Culture supernatant proteins of β-glucosidase-expressing Zymomonas mobilis ZM4 grown on glucose, cellobiose or sucrose (1 to 214 of 429)

Zymomonas mobilis ferments glucose, fructose and sucrose to ethanol but cannot natively use cellobiose. This strain expresses a GH3 β-glucosidase from Caulobacter crescentus from a plasmid, and it grows on cellobiose only after adapting to cellobiose medium or after pre-growth in sucrose, which raises release of the enzyme into the medium. Here, cell-free culture medium was collected after centrifugation from cultures in rich medium with glucose (unadapted control), cellobiose after adaptation, or sucrose.

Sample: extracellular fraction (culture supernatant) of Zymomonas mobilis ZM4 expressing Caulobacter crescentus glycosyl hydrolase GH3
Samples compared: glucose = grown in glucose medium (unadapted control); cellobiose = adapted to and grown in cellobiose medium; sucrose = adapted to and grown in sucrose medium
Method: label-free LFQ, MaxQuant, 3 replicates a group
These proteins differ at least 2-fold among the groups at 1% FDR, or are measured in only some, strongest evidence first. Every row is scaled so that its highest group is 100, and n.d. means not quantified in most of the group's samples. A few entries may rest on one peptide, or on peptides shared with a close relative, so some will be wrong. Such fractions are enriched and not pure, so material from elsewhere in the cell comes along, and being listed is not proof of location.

ZMO0380 – Portal protein | glucose = 6, cellobiose = 1, sucrose = 100
ZMO0393 – Uncharacterized protein | glucose = 4, cellobiose = <1, sucrose = 100
ZMOp36x012 | glucose = 4, cellobiose = 1, sucrose = 100
sacC – Extracellular sucrase | glucose = 7, cellobiose = 1, sucrose = 100
ZMO2001 – Uncharacterized protein | glucose = 5, cellobiose = <1, sucrose = 100
ZMO0389 – Constituent protein | glucose = 7, cellobiose = 3, sucrose = 100
ZMO0394 – Uncharacterized protein | glucose = 4, cellobiose = 1, sucrose = 100
ZMO1920 – Sulfur globule protein | glucose = 2, cellobiose = 100, sucrose = 2
ZMOp36x043 | glucose = 4, cellobiose = n.d., sucrose = 100
ZMOp36x011 | glucose = 5, cellobiose = n.d., sucrose = 100
ZMO1186 – Lytic transglycosylase catalytic | glucose = 2, cellobiose = 100, sucrose = 3
ZMO1344 – Aldo/keto reductase | glucose = 8, cellobiose = 100, sucrose = 54
ZMO0383 – Uncharacterized protein | glucose = 7, cellobiose = 3, sucrose = 100
ZMOp36x09x004 | glucose = 100, cellobiose = 2, sucrose = 14
ZMO0252 – Major intrinsic protein | glucose = 52, cellobiose = 4, sucrose = 100
ZMO0399 – Peptidase S74 domain-containing protein | glucose = 7, cellobiose = 4, sucrose = 100
ZMO0400 – Uncharacterized protein | glucose = 8, cellobiose = 2, sucrose = 100
ZMO1754 – Aldehyde Dehydrogenase | glucose = 9, cellobiose = 100, sucrose = 52
ZMO1976 – Secreted protein | glucose = 100, cellobiose = 3, sucrose = 25
ZMO0395 – Uncharacterized protein | glucose = 8, cellobiose = 3, sucrose = 100
ZMOp36x006 | glucose = 4, cellobiose = n.d., sucrose = 100
ZMO0932 – Secretion activator protein | glucose = 5, cellobiose = 4, sucrose = 100
ZMO1672 – Uncharacterized protein | glucose = 5, cellobiose = 100, sucrose = 19
ZMOp36x044 | glucose = 7, cellobiose = 7, sucrose = 100
ZMO0387 – Phage major head protein | glucose = 14, cellobiose = 6, sucrose = 100
ZMO1507 | glucose = 100, cellobiose = 9, sucrose = 97
ZMO1576 – Short-chain dehydrogenase/reductase SDR | glucose = 7, cellobiose = 100, sucrose = 24
ZMO0918 – Catalase | glucose = 15, cellobiose = 100, sucrose = 12
ZMO0398 – Uncharacterized protein | glucose = 8, cellobiose = n.d., sucrose = 100
ZMO0930 – DUF2570 domain-containing protein | glucose = 7, cellobiose = n.d., sucrose = 100
ZMO0934 – Uncharacterized protein | glucose = 5, cellobiose = n.d., sucrose = 100
ZMO0388 – Uncharacterized protein | glucose = 7, cellobiose = n.d., sucrose = 100
ZMO0397 – Uncharacterized protein | glucose = 12, cellobiose = n.d., sucrose = 100
ZMO0390 – Uncharacterized protein | glucose = 8, cellobiose = 2, sucrose = 100
ZMO1033 – Cyclopropane-fatty-acyl-phospholipid synthase | glucose = 17, cellobiose = 100, sucrose = 33
ZMO1787 – Uncharacterized protein | glucose = 14, cellobiose = 10, sucrose = 100
ZMO0381 – Uncharacterized protein | glucose = 5, cellobiose = n.d., sucrose = 100
ZMO0391 – Uncharacterized protein | glucose = 6, cellobiose = n.d., sucrose = 100
ZMO0264 – Aspartyl protease | glucose = 100, cellobiose = 14, sucrose = 38
ZMO1373 – Uncharacterized protein | glucose = 14, cellobiose = 100, sucrose = 50
ZMO1989 – Methylated-DNA/protein-cysteine methyltransferase | glucose = 17, cellobiose = 58, sucrose = 100
ZMOp36x018 | glucose = 100, cellobiose = 12, sucrose = 21
ZMO0268 – Uncharacterized protein | glucose = 100, cellobiose = 14, sucrose = 62
adhA – Alcohol dehydrogenase 1 | glucose = 22, cellobiose = 100, sucrose = 56
trpC – Indole-3-glycerol phosphate synthase | glucose = 22, cellobiose = 22, sucrose = 100
ZMO1712 – Peptidyl-prolyl cis-trans isomerase | glucose = 100, cellobiose = 14, sucrose = 43
ZMO1063 – Phage shock protein A, PspA | glucose = 20, cellobiose = 100, sucrose = 32
ZMO0801 – Secretion protein HlyD family protein | glucose = 17, cellobiose = 100, sucrose = 54
ZMO0916 – Heavy metal transport/detoxification protein | glucose = 19, cellobiose = 100, sucrose = 67
ZMO1034 – Calcium-binding EF-hand-containing protein | glucose = 16, cellobiose = 100, sucrose = 14
ZMO1788 – Uncharacterized protein | glucose = 100, cellobiose = 13, sucrose = 24
ZMO1641 – DUF4136 domain-containing protein | glucose = 10, cellobiose = 100, sucrose = n.d.
folD – Bifunctional protein FolD | glucose = 100, cellobiose = 15, sucrose = 78
sacB – Levansucrase | glucose = 23, cellobiose = 15, sucrose = 100
ZMO1248 – DUF3617 family protein | glucose = 100, cellobiose = 15, sucrose = 57
ZMO1696 – Zinc-type alcohol dehydrogenase-like protein | glucose = 22, cellobiose = 100, sucrose = 24
ZMO0112 – PepSY domain-containing protein | glucose = 25, cellobiose = 100, sucrose = 15
ZMO1861 – 2-nitropropane dioxygenase NPD | glucose = 21, cellobiose = 100, sucrose = 37
ZMO0687 – Thiamine pyrophosphate protein TPP binding domain protein | glucose = 100, cellobiose = 22, sucrose = 61
ZMO0929 – Uncharacterized protein | glucose = 8, cellobiose = n.d., sucrose = 100
ZMO1710 – Signal peptidase I | glucose = 100, cellobiose = 21, sucrose = 43
ZMO0267 – Aspartyl protease | glucose = 100, cellobiose = 21, sucrose = 43
rpsQ – Small ribosomal subunit protein uS17 | glucose = 100, cellobiose = 26, sucrose = 49
ZMO0614 – Flagellar basal body rod protein FlgB | glucose = 40, cellobiose = 15, sucrose = 100
ZMO0263 – Aspartyl protease | glucose = 100, cellobiose = 18, sucrose = 48
ZMOp33x029 | glucose = 21, cellobiose = n.d., sucrose = 100
ZMO1859 – Carbohydrate-selective porin OprB | glucose = 18, cellobiose = 92, sucrose = 100
aroK – Shikimate kinase | glucose = 22, cellobiose = n.d., sucrose = 100
ZMOp36x028 | glucose = 45, cellobiose = 26, sucrose = 100
ilvD – Dihydroxy-acid dehydratase | glucose = 100, cellobiose = 27, sucrose = 76
ZMO1529 – Efflux transporter, RND family, MFP subunit | glucose = 21, cellobiose = 100, sucrose = 28
ZMO1728 – Uncharacterized protein | glucose = 100, cellobiose = 17, sucrose = 22
ZMO0564 – Polyprenyl synthetase | glucose = 100, cellobiose = 22, sucrose = 23
ZMO1640 | glucose = 53, cellobiose = 28, sucrose = 100
ZMO1007 – Uncharacterized protein | glucose = 19, cellobiose = 100, sucrose = 40
trpR – NAD(P)H dehydrogenase (quinone) | glucose = 28, cellobiose = 100, sucrose = 82
glf – Glucose facilitated diffusion protein | glucose = 27, cellobiose = 100, sucrose = 69
ZMO1451 – Purine nucleoside permease | glucose = 100, cellobiose = 19, sucrose = 35
ZMO0746 – SH3-like domain-containing protein | glucose = 100, cellobiose = 23, sucrose = 35
ZMO0435 – 17 kDa surface antigen | glucose = 32, cellobiose = 100, sucrose = 17
ZMO0038 | glucose = 24, cellobiose = 100, sucrose = 58
ZMO1845 – PhnA protein | glucose = 100, cellobiose = 31, sucrose = 69
ZMO0886 – DUF192 domain-containing protein | glucose = 100, cellobiose = 21, sucrose = 61
ZMO1113 – FAD-dependent pyridine nucleotide-disulfide oxidoreductase | glucose = 29, cellobiose = 100, sucrose = 35
ZMO0062 – Aldo/keto reductase | glucose = 31, cellobiose = 100, sucrose = 64
ZMO0350 – ParB-like nuclease | glucose = 21, cellobiose = 100, sucrose = n.d.
ZMO1403 – Peptidase M23 | glucose = 15, cellobiose = 100, sucrose = 28
ZMO0265 – Uncharacterized protein | glucose = 100, cellobiose = 21, sucrose = 40
ZMOp39x018 | glucose = 100, cellobiose = 22, sucrose = 64
dapA – 4-hydroxy-tetrahydrodipicolinate synthase | glucose = 65, cellobiose = 32, sucrose = 100
rplY – Large ribosomal subunit protein bL25 | glucose = 85, cellobiose = 29, sucrose = 100
ZMO1885 – NADH:flavin oxidoreductase/NADH oxidase | glucose = 32, cellobiose = 100, sucrose = 69
ZMO1064 – Phage shock protein B | glucose = 23, cellobiose = 100, sucrose = n.d.
ZMO0619 – Flagella basal body P-ring formation protein FlgA | glucose = 100, cellobiose = 25, sucrose = 67
ZMO0318 – Short-chain dehydrogenase/reductase SDR | glucose = 32, cellobiose = 96, sucrose = 100
ZMO0192 – Peptidase M48 Ste24p | glucose = 100, cellobiose = 23, sucrose = 32
ZMO0270 – Uncharacterized protein | glucose = 94, cellobiose = 26, sucrose = 100
ZMO1423 – Peptidase M16 domain protein | glucose = 100, cellobiose = 28, sucrose = 67
ZMO1984 – Aldo/keto reductase | glucose = 33, cellobiose = 100, sucrose = 23
ZMO1963 – Citrate synthase | glucose = 100, cellobiose = 30, sucrose = 34
ZMO1385 – Toxic anion resistance family protein | glucose = 32, cellobiose = 100, sucrose = 78
ZMO0919 – diguanylate cyclase | glucose = 30, cellobiose = 100, sucrose = 35
ZMO0361 – Transporter | glucose = 100, cellobiose = 21, sucrose = 56
ZMO0269 – Uncharacterized protein | glucose = 100, cellobiose = 27, sucrose = 94
ZMO0793 – Uncharacterized protein | glucose = 100, cellobiose = 22, sucrose = 25
ZMOp33x004 | glucose = 26, cellobiose = 30, sucrose = 100
ZMO0613 – Flagellar basal-body rod protein FlgC | glucose = 52, cellobiose = 22, sucrose = 100
ZMO1901 – Inner membrane protein | glucose = 100, cellobiose = 32, sucrose = 44
ZMO0976 – Mutant aldo/keto reductase | glucose = 35, cellobiose = 100, sucrose = 58
trpF – N-(5'-phosphoribosyl)anthranilate isomerase | glucose = 31, cellobiose = 52, sucrose = 100
ZMO1409 – Inositol monophosphatase | glucose = 32, cellobiose = 83, sucrose = 100
ZMO0311 | glucose = 42, cellobiose = 100, sucrose = 29
ZMOp32x026 | glucose = 100, cellobiose = 42, sucrose = 23
ZMO1211 – Pyridine nucleotide-disulfide oxidoreductase dimerization region | glucose = 28, cellobiose = 100, sucrose = 34
ZMO0847 – Carbohydrate-selective porin OprB | glucose = 29, cellobiose = 100, sucrose = 84
ZMO0087 – Uncharacterized protein | glucose = 100, cellobiose = 31, sucrose = 34
ZMO1780 – Antibiotic biosynthesis monooxygenase | glucose = 33, cellobiose = 100, sucrose = 85
ZMO1060 – Superoxide dismutase | glucose = 32, cellobiose = 100, sucrose = 28
ZMO1772 – NAD(P)H quinone oxidoreductase, PIG3 family | glucose = 30, cellobiose = 100, sucrose = 47
ZMO0282 – Efflux transporter, RND family, MFP subunit | glucose = 32, cellobiose = 100, sucrose = 70
ZMO1764 – ErfK/YbiS/YcfS/YnhG family protein | glucose = 100, cellobiose = 30, sucrose = 64
rplJ – Large ribosomal subunit protein uL10 | glucose = 100, cellobiose = 35, sucrose = 67
ZMO0753 – Glutaredoxin | glucose = 33, cellobiose = 100, sucrose = 67
ZMO0197 – Penicillin-binding protein 1A | glucose = 25, cellobiose = 100, sucrose = n.d.
ZMO0342 – Aminotransferase | glucose = 100, cellobiose = 34, sucrose = 57
ilvC – Ketol-acid reductoisomerase (NADP(+)) | glucose = 100, cellobiose = 32, sucrose = 73
ZMO1347 – Aromatic amino acid beta-eliminating lyase/threonine aldolase | glucose = 100, cellobiose = 34, sucrose = 60
ZMO1408 – Peptidase S9B dipeptidylpeptidase IV domain protein | glucose = 100, cellobiose = 34, sucrose = 47
aroC – Chorismate synthase | glucose = 100, cellobiose = 38, sucrose = 20
ZMO1183 – TPR repeat-containing protein | glucose = 100, cellobiose = 32, sucrose = 53
adk – Adenylate kinase | glucose = 100, cellobiose = 34, sucrose = 63
rplK – Large ribosomal subunit protein uL11 | glucose = 100, cellobiose = 36, sucrose = 65
ZMO1703 – Ubiquinone biosynthesis hydroxylase, UbiH/UbiF/VisC/COQ6 family | glucose = 37, cellobiose = 100, sucrose = 32
ZMO0312 – Amidohydrolase | glucose = 46, cellobiose = 100, sucrose = 32
ZMO1763 – Uncharacterized protein | glucose = 100, cellobiose = 28, sucrose = 49
ZMO0574 – DNA 3'-5' helicase | glucose = 31, cellobiose = 100, sucrose = 35
ZMO1466 – Alpha/beta hydrolase fold protein | glucose = 100, cellobiose = 21, sucrose = 26
ZMO1716 – Biopolymer transport protein ExbB | glucose = 34, cellobiose = 100, sucrose = 47
ZMO0306 – Glycosyl transferase group 1 | glucose = 29, cellobiose = 100, sucrose = n.d.
ZMO1305 – BMFP domain-containing protein YqiC | glucose = 29, cellobiose = 100, sucrose = 50
ZMO0585 | glucose = 99, cellobiose = 36, sucrose = 100
ZMO0144 – L-aspartate oxidase | glucose = 31, cellobiose = 100, sucrose = 34
ZMO1167 – Peptidase S15 | glucose = 100, cellobiose = 30, sucrose = 50
ZMO1429 – RND efflux system, outer membrane lipoprotein, NodT family | glucose = 100, cellobiose = 35, sucrose = 82
ZMO1325 – Nucleotide-binding protein ZMO1325 | glucose = 33, cellobiose = 100, sucrose = 43
ZMO1738 – Two component transcriptional regulator, LytTR family | glucose = 31, cellobiose = 100, sucrose = 44
ZMO0354 | glucose = 31, cellobiose = 100, sucrose = 28
rplE – Large ribosomal subunit protein uL5 | glucose = 100, cellobiose = 38, sucrose = 77
ZMO1805 – phosphoglycolate phosphatase | glucose = 43, cellobiose = 33, sucrose = 100
ZMO1285 – Glucose-methanol-choline oxidoreductase | glucose = 30, cellobiose = 100, sucrose = 86
ZMO1096 | glucose = 48, cellobiose = 100, sucrose = 26
ZMO0971 – Adenine deaminase | glucose = 100, cellobiose = 38, sucrose = 67
ZMO0086 – GTP pyrophosphokinase rsh | glucose = 32, cellobiose = 100, sucrose = 42
rplX – Large ribosomal subunit protein uL24 | glucose = 77, cellobiose = 39, sucrose = 100
ZMO0606 – Flagellar protein FlgJ N-terminal domain-containing protein | glucose = 46, cellobiose = 25, sucrose = 100
uvrA – UvrABC system protein A | glucose = 29, cellobiose = 100, sucrose = 45
ZMO0803 – Sporulation domain protein | glucose = 100, cellobiose = 30, sucrose = 56
ZMO0819 – UDP-glucose 6-dehydrogenase | glucose = 37, cellobiose = 82, sucrose = 100
ZMO0276 – OstA family protein | glucose = 100, cellobiose = 28, sucrose = 49
ZMO1214 – DEAD-box ATP-dependent RNA helicase RhpA | glucose = 36, cellobiose = 60, sucrose = 100
ZMO1200 – Sugar-phosphate isomerase, RpiB/LacA/LacB family | glucose = 48, cellobiose = 37, sucrose = 100
ZMO0485 – Acyl-CoA dehydrogenase domain protein | glucose = 34, cellobiose = 100, sucrose = 63
ZMO1294 – Sugar isomerase (SIS) | glucose = 100, cellobiose = 32, sucrose = 40
ZMO1056 – Polynucleotide adenylyltransferase region | glucose = 100, cellobiose = 51, sucrose = 37
ZMO0176 – Transketolase | glucose = 100, cellobiose = 39, sucrose = 99
ZMO1586 – Bacterioferritin | glucose = 77, cellobiose = 100, sucrose = 38
ZMO1568 – TonB-dependent receptor | glucose = 100, cellobiose = 28, sucrose = 34
ZMO1068 – Preprotein translocase subunit SecD | glucose = 100, cellobiose = 29, sucrose = 41
ZMO1271 – uroporphyrinogen-III C-methyltransferase | glucose = 100, cellobiose = 37, sucrose = 47
ZMO1054 | glucose = 28, cellobiose = 100, sucrose = 100
ZMO0844 – Sporulation domain protein | glucose = 37, cellobiose = 100, sucrose = 61
ZMO0917 – 2-nitropropane dioxygenase, NPD | glucose = 39, cellobiose = 100, sucrose = 75
ZMOp36x013 | glucose = 27, cellobiose = n.d., sucrose = 100
ZMOp32x024 | glucose = 71, cellobiose = 39, sucrose = 100
ZMO0740 – CsbD family protein | glucose = 37, cellobiose = 100, sucrose = 82
ZMO0855 – Polyprenyl synthetase | glucose = 100, cellobiose = 40, sucrose = 45
argB – Acetylglutamate kinase | glucose = 100, cellobiose = 37, sucrose = 38
ddh – 2-hydroxyacid dehydrogenase homolog | glucose = 35, cellobiose = 100, sucrose = 54
ZMO1401 – Exodeoxyribonuclease III Xth | glucose = 41, cellobiose = 100, sucrose = 89
ZMO1039 – Ribonucleoside-diphosphate reductase | glucose = 37, cellobiose = 100, sucrose = 68
infA – Translation initiation factor IF-1 | glucose = 100, cellobiose = 41, sucrose = 89
ZMO1331 – MscS Mechanosensitive ion channel | glucose = 34, cellobiose = 100, sucrose = 45
ZMO0636 – Flagellar assembly protein FliH | glucose = 100, cellobiose = 20, sucrose = 32
ZMO1022 – Cysteine desulfurase | glucose = 38, cellobiose = 62, sucrose = 100
ZMO0079 – Response regulator receiver protein | glucose = 38, cellobiose = 87, sucrose = 100
ZMO0327 – Sulfurtransferase | glucose = 50, cellobiose = 100, sucrose = 41
ZMO0019 – Heparinase II/III family protein | glucose = 37, cellobiose = 100, sucrose = 28
rpsF – Small ribosomal subunit protein bS6 | glucose = 100, cellobiose = 42, sucrose = 69
ZMO1029 – ABC transporter related protein | glucose = 35, cellobiose = 100, sucrose = n.d.
ZMO1525 – RND efflux system, outer membrane lipoprotein, NodT family | glucose = 35, cellobiose = 100, sucrose = 53
ZMO0678 – Nitroreductase | glucose = 29, cellobiose = 100, sucrose = n.d.
rplN – Large ribosomal subunit protein uL14 | glucose = 100, cellobiose = 40, sucrose = 95
sacA – Sucrose-6-phosphate hydrolase | glucose = 40, cellobiose = 100, sucrose = 54
leuB – 3-isopropylmalate dehydrogenase | glucose = 100, cellobiose = 37, sucrose = 80
ZMOp36x008 | glucose = 20, cellobiose = n.d., sucrose = 100
ZMO0405 – ATP-dependent Clp protease, ATP-binding subunit clpA | glucose = 34, cellobiose = 100, sucrose = 49
ZMO0621 – Negative regulator of flagellin synthesis | glucose = 30, cellobiose = 100, sucrose = 71
ZMO1043 – LemA family protein | glucose = 100, cellobiose = 41, sucrose = 36
ZMO1969 – Sel1 domain protein repeat-containing protein | glucose = 100, cellobiose = 68, sucrose = 41
ZMO2003 | glucose = 100, cellobiose = 38, sucrose = 90
ZMO0945 – Aldose 1-epimerase | glucose = 100, cellobiose = 43, sucrose = 80
rplF – Large ribosomal subunit protein uL6 | glucose = 100, cellobiose = 41, sucrose = 80
ZMO1087 – Lytic murein transglycosylase | glucose = 100, cellobiose = 72, sucrose = 25
ZMO0472 – RpsU-divergently transcribed protein | glucose = 46, cellobiose = 100, sucrose = 41
rpsB – Small ribosomal subunit protein uS2 | glucose = 100, cellobiose = 43, sucrose = 90
ZMO0188 – TonB-dependent siderophore receptor | glucose = 100, cellobiose = 22, sucrose = 39
ZMO1491 – Outer membrane protein beta-barrel domain-containing protein | glucose = 45, cellobiose = 37, sucrose = 100
ZMO0075 – PhoH-like protein | glucose = 40, cellobiose = 100, sucrose = 68
astB – N-succinylarginine dihydrolase | glucose = 58, cellobiose = 100, sucrose = 38
ZMO1694 – TonB-dependent receptor | glucose = 34, cellobiose = 100, sucrose = 81
gfo – Glucose--fructose oxidoreductase | glucose = 100, cellobiose = 33, sucrose = 40
ZMO1268 – DNA-binding MarR family transcriptional regulator | glucose = 27, cellobiose = n.d., sucrose = 100
ZMO1286 – Sorbitol dehydrogenase small subunit | glucose = 28, cellobiose = 100, sucrose = 85
leuS – Leucine--tRNA ligase | glucose = 100, cellobiose = 42, sucrose = 52

The sucrose-grown supernatant has its highest levels of the extracellular sucrase SacC, of many prophage-like structural proteins (portal, major head and constituent proteins, a peptidase S74 domain protein) and of several plasmid-encoded proteins, which suggests phage particle release in that condition. In the cellobiose-grown supernatant, a sulfur globule protein, a lytic transglycosylase, an aldo/keto reductase and catalase reach their highest levels. Nearly all proteins found in the supernatant are also found inside the cells, so much of this fraction likely comes from lysis or carry-over of cells, not from true secretion.